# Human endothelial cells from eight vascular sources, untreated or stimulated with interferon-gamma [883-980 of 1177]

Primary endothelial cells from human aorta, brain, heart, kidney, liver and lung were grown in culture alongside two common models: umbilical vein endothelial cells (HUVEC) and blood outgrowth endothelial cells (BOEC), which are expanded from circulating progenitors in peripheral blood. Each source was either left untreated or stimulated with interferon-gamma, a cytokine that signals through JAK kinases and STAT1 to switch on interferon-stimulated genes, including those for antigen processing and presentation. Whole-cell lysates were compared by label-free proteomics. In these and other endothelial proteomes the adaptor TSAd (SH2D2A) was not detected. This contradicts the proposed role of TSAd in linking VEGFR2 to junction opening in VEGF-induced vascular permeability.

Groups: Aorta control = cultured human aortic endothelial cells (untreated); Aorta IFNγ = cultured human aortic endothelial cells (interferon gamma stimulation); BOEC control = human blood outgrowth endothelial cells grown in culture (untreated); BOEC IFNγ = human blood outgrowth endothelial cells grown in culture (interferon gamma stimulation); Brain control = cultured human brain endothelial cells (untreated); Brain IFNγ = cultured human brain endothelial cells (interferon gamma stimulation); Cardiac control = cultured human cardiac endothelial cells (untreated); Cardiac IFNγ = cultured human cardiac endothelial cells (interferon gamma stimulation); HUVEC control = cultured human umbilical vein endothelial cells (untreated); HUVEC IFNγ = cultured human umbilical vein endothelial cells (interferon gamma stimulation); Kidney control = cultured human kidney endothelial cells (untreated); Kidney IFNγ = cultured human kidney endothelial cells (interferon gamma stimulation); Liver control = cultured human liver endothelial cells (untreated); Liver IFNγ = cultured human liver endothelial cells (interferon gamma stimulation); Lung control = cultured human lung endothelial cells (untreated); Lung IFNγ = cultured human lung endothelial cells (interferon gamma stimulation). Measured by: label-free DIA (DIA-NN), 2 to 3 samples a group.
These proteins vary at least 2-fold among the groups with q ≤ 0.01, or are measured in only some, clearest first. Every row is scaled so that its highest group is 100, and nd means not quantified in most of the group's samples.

| symbol | protein id | Aorta control | Aorta IFNγ | BOEC control | BOEC IFNγ | Brain control | Brain IFNγ | Cardiac control | Cardiac IFNγ | HUVEC control | HUVEC IFNγ | Kidney control | Kidney IFNγ | Liver control | Liver IFNγ | Lung control | Lung IFNγ |
| --- | --- | --- | --- | --- | --- | --- | --- | --- | --- | --- | --- | --- | --- | --- | --- | --- | --- |
| LACTB | P83111 | 46 | 58 | 93 | 100 | 39 | 46 | 84 | 100 | 46 | 52 | 45 | 57 | 77 | 81 | 43 | 45 |
| SUZ12 | Q15022 | 74 | 71 | 40 | 41 | 100 | 80 | 51 | 62 | 70 | 71 | 85 | 82 | 37 | 53 | 69 | 75 |
| LIMK2 | P53671 | 58 | 79 | 49 | 44 | 80 | 98 | 63 | 75 | 56 | 71 | 64 | 86 | 58 | 80 | 80 | 100 |
| EEF2K | O00418 | 72 | 91 | 40 | 48 | 67 | 86 | 52 | 71 | 66 | 100 | 45 | 52 | 49 | 61 | 64 | 84 |
| MMRN1 | Q13201 | 68 | 77 | 41 | 46 | 71 | 70 | 53 | 44 | 78 | 67 | 53 | 56 | 100 | 99 | 52 | 51 |
| IGF2 | P01344 | 61 | 63 | 84 | 100 | 40 | 44 | 93 | 80 | 55 | 69 | 47 | 47 | 87 | 57 | 40 | 49 |
| FAU | P62861 | 100 | 85 | 68 | 65 | 77 | 74 | 42 | 60 | 60 | 69 | 84 | 85 | 62 | 67 | 77 | 76 |
| ZC3H7B | Q9UGR2 | 55 | 61 | 76 | 100 | 44 | 50 | 47 | 55 | 44 | 52 | 40 | 51 | 49 | 55 | 45 | 62 |
| CTDSPL2 | Q05D32 | 83 | 86 | 39 | 49 | 85 | 87 | 45 | 42 | 90 | 100 | 70 | 68 | 37 | 42 | 58 | 52 |
| PGM2L1 | Q6PCE3 | 50 | 39 | 100 | 84 | 55 | 41 | 93 | 77 | 89 | 63 | 72 | 53 | 80 | 58 | 78 | 62 |
| ORC2 | Q13416 | 93 | 88 | 49 | 41 | 100 | 93 | 50 | 56 | 92 | 86 | 77 | 90 | 38 | 41 | 61 | 63 |
| PLA2G15 | Q8NCC3 | 53 | 44 | 96 | 100 | 44 | 42 | 66 | 65 | 50 | 53 | 58 | 57 | 51 | 46 | 62 | 59 |
| MYO1F/MYO1E | O00160 | 41 | 53 | 87 | 100 | 48 | 64 | 63 | 76 | 57 | 74 | 54 | 67 | 44 | 72 | 58 | 71 |
| SNRPB | P14678 | 57 | 55 | 55 | 54 | 61 | 64 | 64 | 73 | 95 | 100 | 50 | 49 | 51 | 63 | 47 | 51 |
| PDK3 | Q15120 | 74 | 68 | 54 | 34 | 81 | 67 | 56 | 52 | 61 | 64 | 100 | 77 | 66 | 69 | 90 | 88 |
| NEK9 | Q8TD19 | 88 | 88 | 45 | 55 | 93 | 92 | 82 | 82 | 95 | 100 | 87 | 90 | 91 | 90 | 85 | 84 |
| IVNS1ABP | Q9Y6Y0 | 70 | 65 | 35 | 34 | 100 | 82 | 57 | 63 | 55 | 49 | 66 | 60 | 55 | 47 | 71 | 55 |
| CHSY1 | Q86X52 | 56 | 78 | 73 | 100 | 55 | 64 | 34 | 71 | 43 | 63 | 38 | 60 | 69 | 91 | 53 | 69 |
| ADARB1 | P78563 | 59 | 49 | 100 | 95 | 59 | 56 | 89 | 96 | 56 | 52 | 75 | 70 | 66 | 69 | 74 | 71 |
| JAM3 | Q9BX67 | 52 | 39 | 53 | 47 | 77 | 55 | 95 | 61 | 85 | 65 | 100 | 61 | 47 | 35 | 86 | 51 |
| RECK | O95980 | 41 | 41 | 97 | 100 | 40 | 36 | 81 | 83 | 53 | 60 | 50 | 57 | 91 | 57 | 39 | 44 |
| ERLEC1 | Q96DZ1 | 52 | 55 | 91 | 100 | 44 | 42 | 63 | 68 | 50 | 53 | 46 | 52 | 71 | 67 | 57 | 54 |
| MCRS1 | Q96EZ8 | 92 | 75 | 52 | 35 | 77 | 76 | 59 | 69 | 100 | 99 | 66 | 69 | 73 | 53 | 80 | 62 |
| MCC | P23508 | 69 | 66 | 89 | 76 | 59 | 53 | 100 | 93 | 51 | 47 | 66 | 67 | 68 | 63 | 60 | 56 |
| GCFC2 | P16383 | 87 | 73 | 64 | 63 | 97 | 96 | 52 | 52 | 96 | 100 | 62 | 59 | 56 | 65 | 41 | 35 |
| MYO5A | Q9Y4I1 | 77 | 75 | 86 | 77 | 72 | 69 | 81 | 74 | 54 | 47 | 100 | 93 | 45 | 42 | 97 | 92 |
| PRMT3 | O60678 | 77 | 61 | 42 | 36 | 100 | 85 | 50 | 45 | 59 | 50 | 61 | 62 | 55 | 46 | 74 | 62 |
| RCBTB2 | O95199 | 51 | 36 | 62 | nd | 44 | 46 | 100 | 50 | 100 | 77 | 34 | nd | 56 | 35 | 36 | nd |
| THOC7 | Q6I9Y2 | 75 | 90 | 43 | 60 | 64 | 88 | 71 | 73 | 89 | 100 | 60 | 61 | 59 | 72 | 56 | 59 |
| NGLY1 | Q96IV0 | 93 | 82 | 57 | 48 | 92 | 85 | 71 | 73 | 100 | 95 | 74 | 72 | 86 | 80 | 73 | 67 |
| EML2 | O95834 | 77 | 77 | 76 | 74 | 67 | 72 | 76 | 98 | 36 | 43 | 56 | 71 | 100 | 100 | 63 | 67 |
| PSMB6 | P28072 | 86 | 62 | 67 | 49 | 76 | 69 | 78 | 70 | 100 | 85 | 62 | 49 | 72 | 79 | 64 | 52 |
| POLR3K | Q9Y2Y1 | 100 | 88 | 44 | 35 | 95 | 59 | 66 | 54 | 97 | 80 | 70 | 61 | 65 | 40 | 66 | 49 |
| SLC11A2 | P49281 | 82 | 50 | 90 | 100 | 71 | 43 | 81 | 71 | 65 | 42 | 64 | 62 | 79 | 49 | 79 | 52 |
| MYCT1 | Q8N699 | 59 | 49 | 100 | 71 | 56 | 48 | 81 | 69 | 54 | 42 | 65 | 58 | 70 | 58 | 62 | 53 |
| FAH | P16930 | 73 | 57 | 80 | 72 | 74 | 71 | 59 | 67 | 40 | 39 | 63 | 67 | 100 | 70 | 72 | 76 |
| EMSY | Q7Z589 | 75 | 84 | 44 | 40 | 93 | 83 | 63 | 79 | 97 | 87 | 80 | 81 | 58 | 59 | 100 | 76 |
| PLXNB1 | O43157 | 62 | 39 | 91 | 100 | 55 | 49 | 76 | 67 | 64 | 53 | 76 | 57 | 73 | 69 | 93 | 80 |
| NFIC | P08651 | 96 | 88 | 44 | 48 | 85 | 77 | 60 | 54 | 100 | 97 | 83 | 73 | 62 | 48 | 70 | 63 |
| CTNNB1 | P35222 | 70 | 62 | 100 | 80 | 74 | 65 | 86 | 73 | 69 | 59 | 78 | 68 | 55 | 47 | 76 | 69 |
| KMT2A | Q03164 | 71 | 100 | 43 | 56 | 92 | 100 | 67 | 74 | 94 | 94 | 98 | 100 | 58 | 75 | 84 | 84 |
| SNRPF | P62306 | 48 | 47 | 60 | 46 | 62 | 61 | 78 | 75 | 100 | 92 | 48 | 35 | 60 | 85 | 48 | 41 |
| MYADM | Q96S97 | 46 | 46 | 94 | 92 | 49 | 44 | 100 | 77 | 49 | 47 | 63 | 51 | 81 | 61 | 58 | 54 |
| PCNA | P12004 | 85 | 83 | 42 | 41 | 100 | 98 | 52 | 51 | 64 | 66 | 66 | 78 | 51 | 51 | 63 | 71 |
| WDR5 | P61964 | 68 | 67 | 52 | 45 | 73 | 75 | 66 | 70 | 87 | 100 | 62 | 62 | 58 | 60 | 66 | 59 |
| NCOA4 | Q13772 | 70 | 61 | 66 | 70 | 88 | 75 | 65 | 67 | 48 | 40 | 86 | 88 | 64 | 65 | 80 | 100 |
| MAN2B1 | O00754 | 55 | 54 | 95 | 100 | 36 | 42 | 79 | 75 | 49 | 55 | 54 | 53 | 67 | 63 | 70 | 63 |
| MAP4K3 | Q8IVH8 | 48 | 43 | 58 | 57 | 46 | 40 | 100 | 86 | 51 | 37 | 51 | 41 | 48 | 39 | 49 | 50 |
| SCARF1 | Q14162 | 82 | 62 | 86 | 73 | 95 | 72 | 78 | 61 | 89 | 66 | 72 | 64 | 74 | 49 | 100 | 75 |
| PTPRD | P23468 | 52 | 48 | 69 | 100 | 41 | 40 | 50 | 58 | 61 | 49 | 48 | 40 | 35 | 38 | 58 | 44 |
| ICAM2 | P13598 | 60 | 54 | 54 | 52 | 98 | 89 | 64 | 49 | 70 | 68 | 100 | 92 | 40 | 35 | 82 | 76 |
| NT5E | P21589 | 36 | 51 | 69 | 88 | 36 | 46 | 73 | 99 | 55 | 78 | 59 | 71 | 76 | 100 | 52 | 73 |
| ERICH1 | Q86X53 | 78 | 82 | 39 | 65 | 100 | 91 | 51 | 63 | 80 | 100 | 79 | 85 | 51 | 82 | 85 | 81 |
| HDAC1 | Q13547 | 57 | 77 | 47 | 66 | 64 | 88 | 86 | 84 | 84 | 100 | 71 | 80 | 76 | 81 | 73 | 81 |
| CELF2 | O95319 | 43 | 40 | 100 | 92 | 58 | 66 | 72 | 87 | 67 | 65 | 89 | 91 | 59 | 61 | 94 | 94 |
| EPB41 | P11171 | 48 | 57 | 86 | 100 | 55 | 60 | 92 | 90 | 64 | 77 | 70 | 78 | 74 | 73 | 60 | 69 |
| NOPCHAP1 | Q8N5I9 | 85 | 58 | 50 | 40 | 97 | 77 | 68 | 56 | 69 | 42 | 100 | 75 | 57 | 43 | 86 | 78 |
| CHST12 | Q9NRB3 | 49 | 49 | 100 | 92 | 74 | 61 | 63 | 46 | 81 | 52 | 85 | 75 | 96 | 84 | 71 | 58 |
| LDAF1 | Q96B96 | 41 | 39 | 72 | 61 | 60 | 66 | 63 | 45 | 68 | 53 | 100 | 97 | 51 | 36 | 91 | 76 |
| NAGK | Q9UJ70 | 49 | 62 | 81 | 100 | 49 | 63 | 69 | 89 | 53 | 66 | 67 | 90 | 65 | 80 | 69 | 98 |
| PGAP6 | Q9HCN3 | 67 | 64 | 100 | 84 | 56 | 46 | 92 | 73 | 58 | 49 | 80 | 71 | 73 | 65 | 72 | 71 |
| STK10 | O94804 | 62 | 60 | 92 | 91 | 53 | 50 | 100 | 98 | 48 | 44 | 54 | 53 | 84 | 81 | 86 | 79 |
| PXDC1 | Q5TGL8 | 47 | 46 | 100 | 91 | 49 | 46 | 74 | 69 | 52 | 57 | 43 | 49 | 69 | 67 | 54 | 56 |
| EIF4A3 | P38919 | 71 | 77 | 55 | 49 | 71 | 76 | 72 | 77 | 88 | 100 | 65 | 65 | 63 | 76 | 64 | 69 |
| H2AC4/H2AC20/H2AC18/… | P04908 | 67 | 72 | 39 | 45 | 63 | 66 | 63 | 60 | 100 | 99 | 64 | 65 | 41 | 52 | 55 | 62 |
| TBL1X/TBL1Y/TBL1XR1 | O60907 | 69 | 60 | 42 | 46 | 75 | 72 | 54 | 56 | 97 | 100 | 65 | 48 | 66 | 62 | 56 | 47 |
| TGFBR2 | P37173 | 51 | 52 | 90 | 100 | 52 | 58 | 68 | 82 | 45 | 52 | 56 | 64 | 86 | 88 | 67 | 67 |
| TBC1D9 | Q6ZT07 | 44 | 64 | 46 | 100 | 52 | 69 | 51 | 97 | 41 | 57 | 47 | 84 | 50 | 60 | 49 | 78 |
| TSPAN4 | O14817 | 41 | 47 | 81 | 84 | 61 | 58 | 85 | 100 | 45 | 39 | 63 | 62 | 67 | 37 | 58 | 51 |
| CLSTN1 | O94985 | 52 | 46 | 100 | 92 | 50 | 44 | 58 | 71 | 45 | 37 | 58 | 50 | 77 | 64 | 68 | 54 |
| MBNL2 | Q5VZF2 | 64 | 51 | 100 | 80 | 75 | 53 | 76 | 66 | 51 | 46 | 83 | 72 | 88 | 57 | 63 | 54 |
| ARL1 | P40616 | 72 | 70 | 65 | 52 | 57 | 67 | 88 | 83 | 90 | 86 | 48 | 43 | 67 | 100 | 55 | 49 |
| RPS6KA4 | O75676 | 67 | 77 | 40 | 48 | 79 | 90 | 38 | 50 | 59 | 73 | 88 | 100 | 49 | 53 | 78 | 99 |
| HAUS5 | O94927 | 100 | 95 | 48 | 45 | 98 | 97 | 52 | 62 | 79 | 85 | 76 | 89 | 61 | 62 | 85 | 88 |
| FNDC3B | Q53EP0 | 52 | 45 | 100 | 89 | 43 | 38 | 55 | 57 | 46 | 38 | 45 | 44 | 60 | 62 | 55 | 53 |
| APOE | P02649 | 57 | 58 | 94 | 100 | 42 | 57 | 64 | 73 | 41 | 52 | 47 | 56 | 72 | 72 | 40 | 62 |
| NUMA1 | Q14980 | 70 | 61 | 60 | 49 | 87 | 70 | 75 | 54 | 100 | 87 | 77 | 61 | 56 | 41 | 85 | 64 |
| TOR1AIP2 | Q8NFQ8 | 52 | 60 | 77 | 100 | 45 | 55 | 66 | 66 | 46 | 49 | 50 | 57 | 64 | 66 | 50 | 56 |
| SMDT1 | Q9H4I9 | 52 | 48 | 87 | 100 | 48 | 57 | 48 | 48 | 60 | 52 | 76 | 69 | 84 | 95 | 41 | 39 |
| LGMN | Q99538 | 63 | 87 | 61 | 100 | 50 | 70 | 55 | 80 | 54 | 79 | 49 | 77 | 50 | 73 | 54 | 83 |
| SNX5 | Q9Y5X3 | 79 | 66 | 63 | 47 | 81 | 70 | 79 | 77 | 100 | 89 | 71 | 59 | 91 | 76 | 61 | 58 |
| ITPRID2 | P28290 | 66 | 62 | 58 | 60 | 67 | 59 | 67 | 61 | 55 | 51 | 94 | 75 | 57 | 48 | 100 | 91 |
| HIVEP2 | P31629 | 38 | 67 | 71 | 73 | 50 | 87 | 96 | 72 | 59 | 94 | 45 | 62 | 66 | 100 | 48 | 87 |
| GOLT1B | Q9Y3E0 | 48 | 51 | 85 | 100 | 57 | 52 | 52 | 56 | 39 | 40 | 63 | 66 | 85 | 74 | 56 | 67 |
| CCNY | Q8ND76 | 48 | 50 | 100 | 88 | 51 | 54 | 81 | 80 | 56 | 58 | 57 | 58 | 66 | 64 | 61 | 65 |
| EXOSC2 | Q13868 | 84 | 74 | 61 | 42 | 75 | 82 | 71 | 68 | 100 | 98 | 64 | 56 | 68 | 75 | 69 | 59 |
| USF1 | P22415 | 61 | 94 | 43 | 57 | 55 | 70 | 62 | 64 | 72 | 100 | 54 | 69 | 60 | 52 | 56 | 70 |
| DIPK2A | Q8NDZ4 | 76 | 85 | 50 | 46 | 90 | 89 | 81 | 92 | 89 | 100 | 88 | 97 | 50 | 46 | 66 | 80 |
| TXNDC5 | Q8NBS9 | 65 | 60 | 94 | 100 | 38 | 36 | 64 | 57 | 57 | 59 | 40 | 42 | 63 | 61 | 57 | 58 |
| HAT1 | O14929 | 72 | 96 | 40 | 60 | 89 | 100 | 44 | 62 | 66 | 87 | 68 | 93 | 51 | 69 | 55 | 74 |
| NANP | Q8TBE9 | 79 | 71 | 53 | 41 | 95 | 84 | 100 | 82 | 91 | 82 | 86 | 69 | 66 | 54 | 71 | 63 |
| SH3RF3 | Q8TEJ3 | 62 | 69 | 100 | 93 | 74 | 81 | 47 | 41 | 71 | 56 | 79 | 92 | 92 | 72 | 89 | 95 |
| ARHGAP24 | Q8N264 | 100 | 81 | 68 | 69 | 85 | 83 | 64 | 62 | 47 | 38 | 94 | 77 | 64 | 62 | 90 | 83 |
| KPNA2 | P52292 | 77 | 72 | 60 | 44 | 96 | 82 | 82 | 56 | 65 | 50 | 100 | 92 | 52 | 40 | 87 | 73 |
| TMEM44 | Q2T9K0 | 62 | 44 | 87 | 100 | 62 | 66 | 73 | 68 | 55 | 44 | 70 | 70 | 92 | 75 | 64 | 61 |
| HSD17B11 | Q8NBQ5 | 58 | 63 | 100 | 87 | 53 | 50 | 65 | 66 | 80 | 76 | 49 | 49 | 71 | 81 | 41 | 40 |
| SPTBN2 | O15020 | 71 | 69 | 100 | 89 | 43 | 38 | 84 | 65 | 49 | 41 | 85 | 67 | 42 | 37 | 85 | 79 |
| DNAJC9 | Q8WXX5 | 78 | 77 | 47 | 39 | 100 | 91 | 47 | 41 | 74 | 80 | 72 | 65 | 50 | 42 | 68 | 60 |